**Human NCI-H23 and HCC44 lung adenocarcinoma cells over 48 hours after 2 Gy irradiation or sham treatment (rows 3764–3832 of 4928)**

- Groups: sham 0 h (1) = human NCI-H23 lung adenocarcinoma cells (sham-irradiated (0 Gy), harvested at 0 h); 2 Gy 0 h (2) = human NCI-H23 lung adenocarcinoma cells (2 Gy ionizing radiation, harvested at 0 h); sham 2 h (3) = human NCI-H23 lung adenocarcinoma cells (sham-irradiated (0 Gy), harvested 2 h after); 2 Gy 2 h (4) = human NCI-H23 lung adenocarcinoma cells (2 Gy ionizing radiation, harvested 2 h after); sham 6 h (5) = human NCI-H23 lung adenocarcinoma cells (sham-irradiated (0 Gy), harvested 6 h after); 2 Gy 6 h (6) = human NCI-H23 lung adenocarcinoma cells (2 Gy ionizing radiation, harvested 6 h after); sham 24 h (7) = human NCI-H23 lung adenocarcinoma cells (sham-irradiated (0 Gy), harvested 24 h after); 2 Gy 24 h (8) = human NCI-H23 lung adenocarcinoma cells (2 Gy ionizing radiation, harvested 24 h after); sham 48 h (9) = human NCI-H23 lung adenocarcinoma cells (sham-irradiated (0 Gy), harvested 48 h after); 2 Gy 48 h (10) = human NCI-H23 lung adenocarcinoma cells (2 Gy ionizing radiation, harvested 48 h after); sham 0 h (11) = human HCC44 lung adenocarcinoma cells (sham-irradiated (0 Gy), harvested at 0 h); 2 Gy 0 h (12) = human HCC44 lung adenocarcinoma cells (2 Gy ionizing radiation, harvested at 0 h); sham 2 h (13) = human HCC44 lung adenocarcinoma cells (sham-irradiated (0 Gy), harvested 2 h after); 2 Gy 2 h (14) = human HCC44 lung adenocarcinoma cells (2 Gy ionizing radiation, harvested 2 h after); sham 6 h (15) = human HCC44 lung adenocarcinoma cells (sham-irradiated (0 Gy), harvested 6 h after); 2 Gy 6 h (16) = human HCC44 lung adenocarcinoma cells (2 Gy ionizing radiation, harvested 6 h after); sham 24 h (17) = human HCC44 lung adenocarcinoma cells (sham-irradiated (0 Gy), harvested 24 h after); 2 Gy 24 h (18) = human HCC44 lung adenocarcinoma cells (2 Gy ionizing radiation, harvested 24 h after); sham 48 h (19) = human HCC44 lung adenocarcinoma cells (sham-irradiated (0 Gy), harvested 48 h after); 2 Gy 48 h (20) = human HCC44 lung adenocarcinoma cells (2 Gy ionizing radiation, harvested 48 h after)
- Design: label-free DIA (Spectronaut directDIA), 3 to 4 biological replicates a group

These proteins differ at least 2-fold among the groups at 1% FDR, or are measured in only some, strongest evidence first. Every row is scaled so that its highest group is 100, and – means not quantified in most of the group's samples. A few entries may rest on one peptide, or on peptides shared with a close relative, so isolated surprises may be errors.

| Symbol | Description | sham 0 h (1) | 2 Gy 0 h (2) | sham 2 h (3) | 2 Gy 2 h (4) | sham 6 h (5) | 2 Gy 6 h (6) | sham 24 h (7) | 2 Gy 24 h (8) | sham 48 h (9) | 2 Gy 48 h (10) | sham 0 h (11) | 2 Gy 0 h (12) | sham 2 h (13) | 2 Gy 2 h (14) | sham 6 h (15) | 2 Gy 6 h (16) | sham 24 h (17) | 2 Gy 24 h (18) | sham 48 h (19) | 2 Gy 48 h (20) |
| --- | --- | --- | --- | --- | --- | --- | --- | --- | --- | --- | --- | --- | --- | --- | --- | --- | --- | --- | --- | --- | --- |
| SMU1 | WD40 repeat-containing protein SMU1 | 100 | 35 | 36 | 33 | 39 | 36 | 49 | 41 | 33 | 31 | 30 | 38 | 26 | 26 | 32 | 27 | 27 | 39 | 25 | 22 |
| CKS2 | Cyclin-dependent kinases regulatory subunit 2 | 39 | 46 | 40 | 46 | 38 | 30 | 38 | 43 | 33 | 36 | 53 | 57 | 69 | 72 | 58 | 73 | 72 | 100 | 70 | 65 |
| TUBB6 | Tubulin beta-6 chain | 60 | 62 | 81 | 82 | 69 | 83 | 83 | 100 | 90 | 87 | 54 | 62 | 54 | 55 | 52 | 53 | 70 | 44 | 48 | 33 |
| PKD2 | Polycystin-2 | 100 | 97 | 85 | 80 | 93 | 90 | 87 | 87 | 92 | 80 | 55 | 60 | 49 | 52 | 52 | 52 | 50 | 55 | 63 | 62 |
| TKT | Transketolase | 32 | 31 | 43 | 38 | 36 | 45 | 44 | 45 | 51 | 61 | 35 | 39 | 47 | 45 | 49 | 41 | 100 | 53 | 83 | 53 |
| RAD54L2 | Helicase ARIP4 | 48 | 42 | 45 | 61 | 54 | 57 | 70 | 81 | 95 | 100 | 23 | 28 | 55 | 47 | 47 | 50 | 36 | 41 | 45 | 39 |
| PXYLP1 | 2-phosphoxylose phosphatase 1 | – | – | – | – | – | 20 | – | 31 | 38 | – | – | – | – | – | – | – | 61 | – | 100 | 100 |
| KCTD9 | BTB/POZ domain-containing protein KCTD9 | 55 | 60 | 69 | 69 | 41 | 71 | 80 | 100 | 83 | 90 | 38 | 31 | 64 | 49 | 46 | 55 | 52 | 41 | 41 | 55 |
| MAP4K2 | Mitogen-activated protein kinase kinase kinase kinase 2 | 39 | 41 | 40 | 37 | 38 | 44 | 52 | 82 | 100 | 91 | – | – | – | – | – | – | – | – | – | – |
| STX8 | Syntaxin-8 | 59 | 69 | 58 | 54 | 53 | 57 | 52 | 45 | 50 | 58 | 87 | 91 | 64 | 77 | 80 | 75 | 81 | 75 | 100 | 76 |
| SCPEP1 | Retinoid-inducible serine carboxypeptidase | 58 | 68 | 52 | 47 | 58 | 54 | 45 | 55 | 64 | 57 | 70 | 63 | 54 | 60 | 62 | 64 | 74 | 79 | 100 | 92 |
| CXCL5 | C-X-C motif chemokine 5 | – | – | – | – | – | – | – | – | – | – | 100 | 92 | 68 | 71 | 87 | 83 | 33 | 39 | 48 | 47 |
| RANBP10 | Ran-binding protein 10 | 65 | 59 | 86 | 89 | 73 | 93 | 92 | 100 | 87 | 89 | 42 | 42 | 59 | 57 | 56 | 53 | 64 | 42 | 51 | 40 |
| ADAR | Double-stranded RNA-specific adenosine deaminase | 100 | 56 | 53 | 45 | 61 | 56 | 74 | 54 | 56 | 42 | 45 | 51 | 32 | 41 | 41 | 33 | 32 | 45 | 32 | 38 |
| VAV3 | Vav guanine nucleotide exchange factor 3 | 89 | 86 | 66 | 61 | 82 | 100 | 58 | 65 | 77 | 55 | 44 | 46 | 25 | 30 | 31 | 28 | 26 | 29 | 33 | 38 |
| REPIN1 | DNA-binding protein REPIN1 | 84 | 85 | 66 | 100 | 94 | 70 | 68 | 77 | 80 | 83 | 38 | 44 | 36 | 55 | 44 | 51 | 51 | 46 | 47 | 59 |
| HSPB6 | Heat shock protein beta-6 | – | – | – | – | – | – | – | – | – | – | – | – | 38 | – | 100 | 50 | 54 | 48 | 75 | 67 |
| CDK13 | Cyclin-dependent kinase 13 | 72 | 74 | 68 | 72 | 88 | 79 | 78 | 87 | 100 | 77 | 52 | 45 | 55 | 59 | 57 | 59 | 54 | 64 | 56 | 69 |
| DENND4A | C-myc promoter-binding protein | 45 | 39 | 24 | 46 | 64 | 64 | 52 | 66 | 86 | 100 | 34 | 18 | 36 | 51 | 28 | 36 | 41 | 46 | 35 | 47 |
| NUP133 | Nuclear pore complex protein Nup133 | 100 | 73 | 77 | 74 | 72 | 69 | 79 | 68 | 67 | 57 | 64 | 64 | 44 | 52 | 62 | 48 | 48 | 64 | 37 | 39 |
| RPS6KA1 | Ribosomal protein S6 kinase alpha-1 | 70 | 70 | 71 | 75 | 72 | 78 | 88 | 91 | 100 | 95 | 44 | 43 | 69 | 57 | 53 | 58 | 63 | 52 | 46 | 58 |
| LAMP2 | Lysosome-associated membrane glycoprotein 2 | 44 | 54 | 45 | 43 | 39 | 41 | 39 | 36 | 43 | 57 | 75 | 75 | 66 | 71 | 77 | 76 | 73 | 88 | 100 | 75 |
| PITPNA | Phosphatidylinositol transfer protein alpha isoform | 65 | 68 | 77 | 75 | 74 | 85 | 80 | 88 | 93 | 100 | 49 | 50 | 46 | 49 | 49 | 49 | 61 | 47 | 48 | 45 |
| KGD4 | Alpha-ketoglutarate dehydrogenase component 4 | 63 | 73 | 61 | 42 | 64 | 46 | 47 | 39 | 38 | 37 | 91 | 79 | 60 | 79 | 77 | 72 | 67 | 76 | 100 | 84 |
| TP53I11 | Tumor protein p53-inducible protein 11 | 53 | 81 | 56 | 51 | 73 | 55 | 69 | 72 | 100 | 89 | – | – | – | – | – | – | – | – | – | – |
| BLOC1S5 | Biogenesis of lysosome-related organelles complex 1 subunit 5 | 40 | 43 | 65 | 43 | 48 | 62 | 67 | 64 | 51 | 100 | 32 | 21 | 60 | 49 | 38 | 33 | 63 | 41 | 74 | 64 |
| SUMO3 | Small ubiquitin-related modifier 3 | 31 | 36 | 42 | 36 | 28 | 37 | 46 | 32 | 42 | 35 | 49 | 30 | 53 | 63 | 57 | 67 | 69 | 74 | 100 | 69 |
| GMIP | GEM-interacting protein | 65 | 73 | 74 | 72 | 70 | 76 | 72 | 89 | 82 | 100 | 37 | 49 | 54 | 50 | 43 | 46 | 49 | 49 | 52 | 49 |
| COPRS | Coordinator of PRMT5 and differentiation stimulator | 59 | 53 | 94 | 74 | 49 | 90 | 80 | 79 | 85 | 100 | 61 | 46 | 28 | 57 | 43 | 44 | 43 | 36 | 51 | 35 |
| VPS25 | Vacuolar protein-sorting-associated protein 25 | 81 | 100 | 90 | 80 | 86 | 95 | 94 | 79 | 86 | 90 | 56 | 49 | 43 | 45 | 57 | 52 | 59 | 52 | 60 | 56 |
| PPP1R10 | Serine/threonine-protein phosphatase 1 regulatory subunit 10 | 94 | 52 | 63 | 41 | 39 | 45 | 55 | 34 | 32 | 31 | 90 | 100 | 68 | 69 | 77 | 65 | 65 | 78 | 60 | 54 |
| PUF60 | Poly(U)-binding-splicing factor PUF60 | 100 | 68 | 85 | 76 | 79 | 86 | 78 | 80 | 69 | 75 | 51 | 56 | 52 | 68 | 74 | 71 | 58 | 67 | 50 | 47 |
| CDC42BPA | Serine/threonine-protein kinase MRCK alpha | 57 | 59 | 49 | 70 | 61 | 60 | 70 | 79 | 85 | 74 | 82 | 76 | 100 | 75 | 71 | 76 | 85 | 90 | 76 | 94 |
| NR2F2 | COUP transcription factor 2 | 61 | 42 | 52 | 57 | 54 | 46 | 44 | 48 | 48 | 37 | 98 | 89 | 86 | 88 | 99 | 83 | 78 | 100 | 57 | 75 |
| SLC25A4 | ADP/ATP translocase 1 | 75 | 68 | 51 | 59 | 65 | 57 | 48 | 45 | 42 | 37 | 95 | 100 | 75 | 75 | 82 | 80 | 65 | 74 | 59 | 68 |
| SLIT3 | Slit homolog 3 protein | 70 | 61 | 36 | 65 | 72 | 59 | 69 | 71 | 100 | 91 | – | – | – | – | – | – | – | – | – | – |
| RPA3 | Replication protein A 14 kDa subunit | 63 | 67 | 93 | 80 | 75 | 85 | 95 | 94 | 79 | 100 | 42 | 52 | 70 | 73 | 66 | 63 | 59 | 52 | 51 | 34 |
| SUCLG2 | Succinate--CoA ligase [GDP-forming] subunit beta, mitochondrial | 56 | 56 | 45 | 48 | 52 | 48 | 45 | 50 | 59 | 52 | 56 | 66 | 59 | 66 | 62 | 58 | 67 | 73 | 90 | 100 |
| TIMM17B | Mitochondrial import inner membrane translocase subunit Tim17-B | 100 | 93 | 74 | 80 | 91 | 83 | 69 | 86 | 55 | 62 | 37 | 35 | 42 | 48 | 38 | 46 | 40 | 38 | 47 | 41 |
| TFB2M | Dimethyladenosine transferase 2, mitochondrial | 100 | 95 | 69 | 82 | 89 | 75 | 59 | 65 | 46 | 51 | 89 | 85 | 75 | 80 | 77 | 82 | 63 | 79 | 69 | 80 |
| TARBP1 | tRNA (guanosine(18)-2'-O)-methyltransferase TARBP1 | 20 | 25 | 27 | 49 | 33 | 35 | 36 | 51 | 46 | 100 | 47 | 34 | 75 | 37 | 26 | 48 | 75 | 58 | 60 | 63 |
| TRAF7 | E3 ubiquitin-protein ligase TRAF7 | 44 | 43 | 38 | 51 | 52 | 47 | 46 | 52 | 61 | 53 | 86 | 91 | 100 | 65 | 72 | 77 | 71 | 70 | 56 | 72 |
| PSMA1 | Proteasome subunit alpha type-1 | 45 | 48 | 75 | 58 | 53 | 82 | 71 | 82 | 85 | 100 | 36 | 37 | 41 | 43 | 44 | 41 | 62 | 35 | 50 | 31 |
| RSRC2 | Arginine/serine-rich coiled-coil protein 2 | 89 | 52 | 77 | 77 | 91 | 91 | 95 | 89 | 99 | 100 | 45 | 45 | 60 | 71 | 67 | 67 | 63 | 66 | 68 | 64 |
| LAMC3 | Laminin subunit gamma-3 | 47 | 56 | 46 | 47 | 45 | 43 | 46 | 51 | 48 | 66 | 87 | 93 | 80 | 88 | 88 | 100 | 62 | 82 | 63 | 54 |
| PCBP3 | Poly(rC)-binding protein 3 | 72 | 79 | 83 | 63 | 63 | 88 | 84 | 75 | 100 | 96 | 46 | 30 | 54 | 47 | 53 | 53 | 44 | 46 | 56 | 35 |
| CHUK | Inhibitor of nuclear factor kappa-B kinase subunit alpha | 56 | 52 | 71 | 75 | 60 | 87 | 78 | 94 | 91 | 100 | 37 | 42 | 60 | 50 | 58 | 53 | 59 | 46 | 55 | 43 |
| PEX14 | Peroxisomal membrane protein PEX14 | 93 | 100 | 80 | 62 | 83 | 80 | 79 | 68 | 74 | 82 | 53 | 56 | 42 | 51 | 53 | 48 | 58 | 54 | 78 | 60 |
| TPX2 | Targeting protein for Xklp2 | 100 | 51 | 44 | 30 | 42 | 39 | 58 | 45 | 33 | 25 | 33 | 36 | 22 | 32 | 30 | 36 | 19 | 43 | 23 | 24 |
| KLHL4 | Kelch-like protein 4 | 74 | 37 | 71 | 55 | 85 | 69 | 95 | 75 | 91 | 100 | 43 | 20 | 82 | 57 | 24 | 55 | 38 | 37 | 38 | 25 |
| PRRC2A | Protein PRRC2A | 59 | 68 | 82 | 59 | 63 | 61 | 64 | 49 | 51 | 53 | 83 | 94 | 79 | 85 | 100 | 94 | 77 | 82 | 95 | 73 |
| BMAL2 | Basic helix-loop-helix ARNT-like protein 2 | 59 | 44 | 51 | 70 | 56 | 61 | 48 | 41 | 50 | 52 | 76 | 89 | 84 | 91 | 100 | 98 | 56 | 87 | 50 | 48 |
| MFSD9 | Major facilitator superfamily domain-containing protein 9 | 49 | 51 | 46 | 64 | 68 | 56 | 49 | 52 | 45 | 49 | 84 | 61 | 82 | 71 | 78 | 86 | 79 | 79 | 89 | 100 |
| KLF10 | Krueppel-like factor 10 | 64 | 67 | 100 | 74 | 66 | 53 | 58 | 54 | 45 | 49 | 33 | – | 71 | 68 | 49 | 52 | 31 | 39 | 32 | 45 |
| GHITM | Growth hormone-inducible transmembrane protein | 61 | 69 | 64 | 52 | 61 | 52 | 53 | 49 | 41 | 50 | 79 | 79 | 75 | 87 | 87 | 78 | 85 | 93 | 100 | 83 |
| SMARCA2 | SWI/SNF-related matrix-associated actin-dependent regulator of chromatin subfamily A member 2 | – | 29 | – | – | – | – | 21 | – | – | 22 | 82 | 100 | 48 | 45 | 70 | 50 | 32 | 55 | 34 | 37 |
| ITM2C | Integral membrane protein 2C | 75 | 85 | 82 | 68 | 86 | 82 | 87 | 98 | 100 | 97 | 49 | 54 | 52 | 62 | 46 | 59 | 59 | 69 | 81 | 80 |
| PITPNM1 | Membrane-associated phosphatidylinositol transfer protein 1 | 50 | 42 | 57 | 64 | 54 | 60 | 64 | 83 | 100 | 89 | 61 | 53 | 73 | 64 | 53 | 49 | 72 | 69 | 74 | 84 |
| SERINC5 | Serine incorporator 5 | 57 | 44 | 31 | 47 | 45 | 50 | 46 | 48 | 49 | – | 82 | 100 | 92 | 79 | 89 | 93 | 52 | 94 | 84 | 87 |
| SRM | Spermidine synthase | 62 | 60 | 82 | 79 | 61 | 83 | 82 | 100 | 91 | 92 | 49 | 42 | 48 | 44 | 42 | 46 | 68 | 38 | 48 | 37 |
| MYH11 | Myosin-11 | 21 | 27 | 18 | 40 | 40 | 36 | 26 | 34 | 42 | 42 | 93 | 46 | 72 | 37 | 60 | 70 | 60 | 100 | 51 | 88 |
| ENPP1 | Ectonucleotide pyrophosphatase/phosphodiesterase family member 1 | 50 | 57 | 44 | 47 | 54 | 49 | 52 | 54 | 61 | 54 | 100 | 95 | 81 | 89 | 87 | 90 | 83 | 100 | 77 | 79 |
| USP34 | Ubiquitin carboxyl-terminal hydrolase 34 | 45 | 50 | 62 | 68 | 62 | 68 | 81 | 94 | 82 | 100 | 22 | 22 | 39 | 36 | 31 | 34 | 42 | 30 | 32 | 32 |
| MED8 | Mediator of RNA polymerase II transcription subunit 8 | 81 | 75 | 100 | 51 | 60 | 66 | 74 | 59 | 69 | 66 | 44 | 35 | 43 | 51 | 48 | 49 | 57 | 53 | 75 | 63 |
| TERF2IP | Telomeric repeat-binding factor 2-interacting protein 1 | 72 | 45 | 67 | 39 | 35 | 42 | 45 | 44 | 36 | 40 | 77 | 79 | 67 | 64 | 89 | 70 | 85 | 77 | 100 | 70 |
| MYO1C | Unconventional myosin-Ic | 88 | 74 | 88 | 85 | 100 | 96 | 89 | 95 | 75 | 74 | 47 | 50 | 44 | 43 | 41 | 40 | 48 | 58 | 44 | 54 |
| TACO1 | Translational activator of cytochrome c oxidase 1 | 67 | 62 | 51 | 59 | 60 | 54 | 49 | 53 | 59 | 50 | 81 | 91 | 78 | 82 | 80 | 83 | 79 | 90 | 92 | 100 |
| LONP2 | Lon protease homolog 2, peroxisomal | 76 | 68 | 50 | 64 | 64 | 55 | 51 | 52 | 58 | 46 | 94 | 100 | 81 | 80 | 77 | 83 | 63 | 68 | 67 | 80 |
| LRP6 | Low-density lipoprotein receptor-related protein 6 | 100 | 97 | 81 | 76 | 93 | 89 | 95 | 92 | 80 | 81 | 54 | 53 | 47 | 50 | 55 | 57 | 55 | 58 | 68 | 75 |